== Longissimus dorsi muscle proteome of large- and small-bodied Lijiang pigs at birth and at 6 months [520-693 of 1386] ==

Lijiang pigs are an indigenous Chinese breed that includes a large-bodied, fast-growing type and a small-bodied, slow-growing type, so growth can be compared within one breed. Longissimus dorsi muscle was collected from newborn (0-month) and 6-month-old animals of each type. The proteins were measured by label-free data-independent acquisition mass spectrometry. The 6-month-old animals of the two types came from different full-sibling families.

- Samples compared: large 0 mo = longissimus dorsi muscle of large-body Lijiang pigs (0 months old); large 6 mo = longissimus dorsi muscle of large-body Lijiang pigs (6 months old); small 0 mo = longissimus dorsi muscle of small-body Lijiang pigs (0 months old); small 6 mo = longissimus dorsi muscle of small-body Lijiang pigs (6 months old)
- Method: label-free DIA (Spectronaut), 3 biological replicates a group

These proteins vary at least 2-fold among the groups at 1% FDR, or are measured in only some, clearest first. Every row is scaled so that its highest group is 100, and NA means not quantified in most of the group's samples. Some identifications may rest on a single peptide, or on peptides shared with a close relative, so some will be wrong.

id,protein,large 0 mo,large 6 mo,small 0 mo,small 6 mo
FUS,FUS RNA binding protein,100,18,58,22
ENSSSCP00000054427.1,DEAD-box helicase 17,100,38,81,40
ENSSSCP00000003341.3,,24,NA,29,100
HNRNPK,heteroous nuclear ribonucleoprotein K,100,36,92,39
SLC25A1,solute carrier family 25 member 1,72,100,83,28
H3-3A,Histone H3.3,76,13,100,46
HNRNPL,heterogeneous nuclear ribonucleoprotein L,100,38,84,41
ACAA2,acetyl-CoA acyltransferase 2,74,51,100,34
NFIX,nuclear factor I X,81,33,100,28
GNAI1,G protein subunit alpha i1,100,24,60,20
PC,pyruvate carboxylase,18,100,23,46
ENSSSCP00000047792.1,splicing factor 3b subunit 1,100,37,84,47
GPD2,glycerol-3-phosphate dehydrogenase 2,25,80,35,100
ILF3,interleukin enhancer binding factor 3,96,35,100,46
CAMK2B,calcium/calmodulin dependent protein kinase II beta,38,100,45,92
ENSSSCP00000004484.3,heme binding protein 2,100,16,25,NA
FN3K,fructosamine 3 kinase,35,100,43,97
CEP290,centrosomal protein 290,30,100,31,85
MEF2D,myocyte enhancer factor 2D,100,37,70,30
LTA4H,leukotriene A4 hydrolase,31,62,42,100
DNAJA4,DnaJ heat shock protein family (Hsp40) member A4,100,57,91,29
GNAI3,G protein subunit alpha i3,100,38,73,38
SQSTM1,sequestosome 1,26,40,19,100
C8A,complement C8 alpha chain,20,100,22,65
ENSSSCP00000006390.2,N-terminal glutamine amidase 1,100,43,77,27
SHOC2,SHOC2 leucine rich repeat scaffold protein,62,100,28,87
APIP,APAF1 interacting protein,40,64,36,100
CHMP3,charged multivesicular body protein 3,35,78,39,100
HPRT1,Hypoxanthine-guanine phosphoribosyltransferase,100,36,72,41
FRMD3,FERM domain containing 3,32,97,35,100
GLRX5,glutaredoxin 5,77,36,100,34
RCN1,reticulocalbin 1,100,43,56,26
FGGY,FGGY carbohydrate kinase domain containing,26,71,41,100
TAPBP,TAP binding protein,30,100,38,96
TFRC,transferrin receptor,68,72,100,19
ABRACL,ABRA C-terminal like,100,32,90,22
MGLL,monoglyceride lipase,33,100,32,86
ENSSSCP00000019428.2,RNA binding motif protein 3,100,41,65,18
SRSF4,serine and arginine rich splicing factor 4,100,38,64,35
ACTL6A,actin like 6A,100,40,83,36
UBR3,ubiquitin protein ligase E3 component n-recognin 3,38,78,36,100
RETSAT,retinol saturase,25,100,24,52
TOMM22,translocase of outer mitochondrial membrane 22,100,41,93,41
CTF1,cardiotrophin 1,38,100,38,100
CCDC43,coiled-coil domain containing 43,29,83,38,100
SF3B3,splicing factor 3b subunit 3,100,40,89,43
EMC7,ER membrane protein complex subunit 7,31,100,38,88
C8G,complement C8 gamma chain,24,100,37,72
COX7C,"Cytochrome c oxidase subunit 7C, mitochondrial",80,37,100,32
MRPL46,mitochondrial ribosomal protein L46,86,36,100,27
NOP58,NOP58 ribonucleoprotein,81,33,100,37
ENSSSCP00000068542.1,,100,38,62,28
MAGOH,"mago homolog, exon junction complex subunit",100,24,84,37
NQO1,NAD(P)H quinone dehydrogenase 1,21,NA,29,100
NRM,Nurim,100,21,89,27
DNAJB12,DnaJ heat shock protein family (Hsp40) member B12,35,100,36,94
PAFAH1B2,platelet activating factor acetylhydrolase 1b catalytic subunit 2,100,48,68,36
A2M,alpha-2-macroglobulin,22,100,22,64
HNRNPU,heterogeneous nuclear ribonucleoprotein U,88,29,100,43
ACLY,ATP citrate lyase,32,100,24,28
VPS41,VPS41 subunit of HOPS complex,29,NA,20,100
BTK,Bruton tyrosine kinase,23,100,21,47
PYGL,glycogen phosphorylase L,39,99,45,100
ENSSSCP00000070684.1,G protein subunit gamma 2,100,26,57,24
DHX9,DExH-box helicase 9,100,37,84,40
NUMA1,nuclear mitotic apparatus protein 1,100,36,97,53
XRCC6,X-ray repair cross complementing 6,93,30,100,36
MSTN,Growth/differentiation factor 8,22,48,100,NA
HSPA1B,Heat shock 70 kDa protein 1B,37,76,32,100
ENSSSCP00000009602.4,fibrinogen alpha chain,28,100,36,94
CAV3,Caveolin-3,100,25,76,50
NAXE,NAD(P)HX epimerase,37,90,39,100
ENSSSCP00000036255.1,adipogenesis associated Mth938 domain containing,32,79,40,100
RBM8A,RNA binding motif protein 8A,100,32,71,44
ATP1A1,ATPase Na+/K+ transporting subunit alpha 1,56,46,33,100
SYNPO2L,synaptopodin 2 like,36,90,38,100
RING1,ring finger protein 1,100,42,91,31
UBE2V2,ubiquitin conjugating enzyme E2 V2,40,71,42,100
DPP3,dipeptidyl peptidase 3,36,69,41,100
PDS5B,PDS5 cohesin associated factor B,100,29,80,29
SHMT2,serine hydroxymethyltransferase 2,100,35,97,33
FBLN5,fibulin 5,95,32,100,30
ENSSSCP00000032670.1,,25,28,23,100
HSPA4L,heat shock protein family A (Hsp70) member 4 like,27,NA,24,100
ARIH1,ariadne RBR E3 ubiquitin protein ligase 1,38,100,38,90
RANBP1,RAN binding protein 1,100,42,82,38
ASL,argininosuccinate lyase,30,100,32,91
C2,complement C2,NA,100,23,86
SRSF7,serine and arginine rich splicing factor 7,100,32,85,35
CLPP,caseinolytic mitochondrial matrix peptidase proteolytic subunit,75,33,100,37
OGN,osteoglycin,61,38,100,20
SMARCE1,"SWI/SNF related, matrix associated, actin dependent regulator of chromatin, subfamily e, member 1",100,36,85,44
KLHL41,kelch like family member 41,40,100,37,83
ASPN,asporin,63,41,100,21
UBXN1,UBX domain protein 1,38,99,37,100
NUDT18,nudix hydrolase 18,34,92,35,100
TNNI1,"troponin I1, slow skeletal type",26,100,38,79
METAP1,methionyl aminopeptidase 1,32,100,32,87
PLXDC2,plexin domain containing 2,100,27,60,36
CRAT,carnitine O-acetyltransferase,37,80,63,100
NEFL,neurofilament light chain,100,23,99,46
PRKAA1,protein kinase AMP-activated catalytic subunit alpha 1,33,100,29,66
ENSSSCP00000048496.1,,35,100,46,95
C19orf12,chromosome 6 C19orf12 homolog,35,100,38,69
SF3A1,splicing factor 3a subunit 1,100,39,90,38
MTARC1,mitochondrial amidoxime reducing component 1,30,23,86,100
ENSSSCP00000028107.3,,97,29,100,44
LAMB1,laminin subunit beta 1,100,30,96,44
TNXB,tenascin XB,100,32,80,33
RAD21,RAD21 cohesin complex component,100,36,79,47
SEPTIN8,septin 8,100,40,71,35
L3HYPDH,trans-L-3-hydroxyproline dehydratase,51,100,39,85
SRL,sarcalumenin,42,100,50,93
API5,apoptosis inhibitor 5,100,39,82,38
VASN,vasorin,30,68,29,100
PLAT,"plasminogen activator, tissue type",41,100,24,56
ENSSSCP00000051480.1,,47,90,31,100
TBRG4,transforming growth factor beta regulator 4,84,41,100,35
BIN1,bridging integrator 1,36,87,42,100
PPA2,inorganic pyrophosphatase 2,66,36,100,54
TUFM,"Tu translation elongation factor, mitochondrial",74,36,100,36
CALM2,calmodulin 2,36,56,34,100
AKR7A2,aldo-keto reductase family 7 like (gene/pseudogene),36,76,90,100
AKAP12,A-kinase anchoring protein 12,100,47,91,38
GPN1,GPN-loop GTPase 1,25,100,31,71
SPTBN1,"spectrin beta, non-erythrocytic 1",100,38,81,41
STIP1,stress induced phosphoprotein 1,38,80,47,100
MTARC2,mitochondrial amidoxime reducing component 2,48,100,37,76
CORO1C,coronin 1C,100,43,86,35
ADD3,adducin 3,100,40,76,34
ENSSSCP00000057344.2,,24,100,64,98
ISOC2,isochorismatase domain containing 2,57,39,100,36
GPCPD1,glycerophosphocholine phosphodiesterase 1,100,75,32,89
ENSSSCP00000035689.2,,58,40,100,32
THBS4,thrombospondin 4,100,34,82,21
ENSSSCP00000010879.2,,100,35,84,48
CHAC2,ChaC glutathione specific gamma-glutamylcyclotransferase 2,24,67,26,100
COG3,component of oligomeric golgi complex 3,100,30,64,36
LAMA4,laminin subunit alpha 4,100,40,89,38
ENSSSCP00000035513.2,,NA,19,NA,100
ITGA9,integrin subunit alpha 9,43,85,33,100
ENSSSCP00000058688.3,,100,45,82,31
ECHDC2,enoyl-CoA hydratase domain containing 2,33,91,100,80
SAFB,scaffold attachment factor B,100,29,78,58
KPNA1,karyopherin subunit alpha 1,41,100,35,83
PPM1L,"protein phosphatase, Mg2+/Mn2+ dependent 1L",31,87,55,100
RHOB,ras homolog family member B,94,28,100,44
MFF,mitochondrial fission factor,96,49,100,32
SRI,sorcin,100,39,68,37
HSPA12B,heat shock protein family A (Hsp70) member 12B,100,41,85,44
PLAA,phospholipase A2 activating protein,42,65,41,100
HIGD1A,HIG1 hypoxia inducible domain family member 1A,94,49,100,29
AKAP1,A-kinase anchoring protein 1,85,48,100,35
GNG10,G protein subunit gamma 10,100,30,83,51
KYAT3,kynurenine aminotransferase 3,41,100,52,93
ALDH2,"Aldehyde dehydrogenase, mitochondrial",24,94,43,100
EEF2K,eukaryotic elongation factor 2 kinase,31,100,36,79
C1QBP,complement C1q binding protein,94,42,100,36
NCALD,neurocalcin delta,100,44,62,25
NAMPT,Nicotinamide phosphoribosyltransferase,43,71,37,100
FKBP3,FKBP prolyl isomerase 3,39,92,60,100
KANK2,KN motif and ankyrin repeat domains 2,100,50,82,38
RACGAP1,Rac GTPase activating protein 1,96,23,100,45
CAV1,caveolin 1,100,34,84,46
TTL,Tubulin--tyrosine ligase,37,93,21,100
SEPTIN9,septin 9,100,40,80,42
H2AZ2,H2A.Z variant histone 2,65,26,100,39
ENSSSCP00000078091.1,,100,29,85,42
ENSSSCP00000037376.2,,31,92,28,100
ENSSSCP00000013250.3,SH3 domain binding glutamate rich protein like,100,48,100,35
NFIC,nuclear factor I C,100,30,85,33
UBE2D2,ubiquitin conju,55,100,33,75
AGT,angiotensinogen,100,45,45,28
RHEB,"Ras homolog, mTORC1 binding",100,45,68,39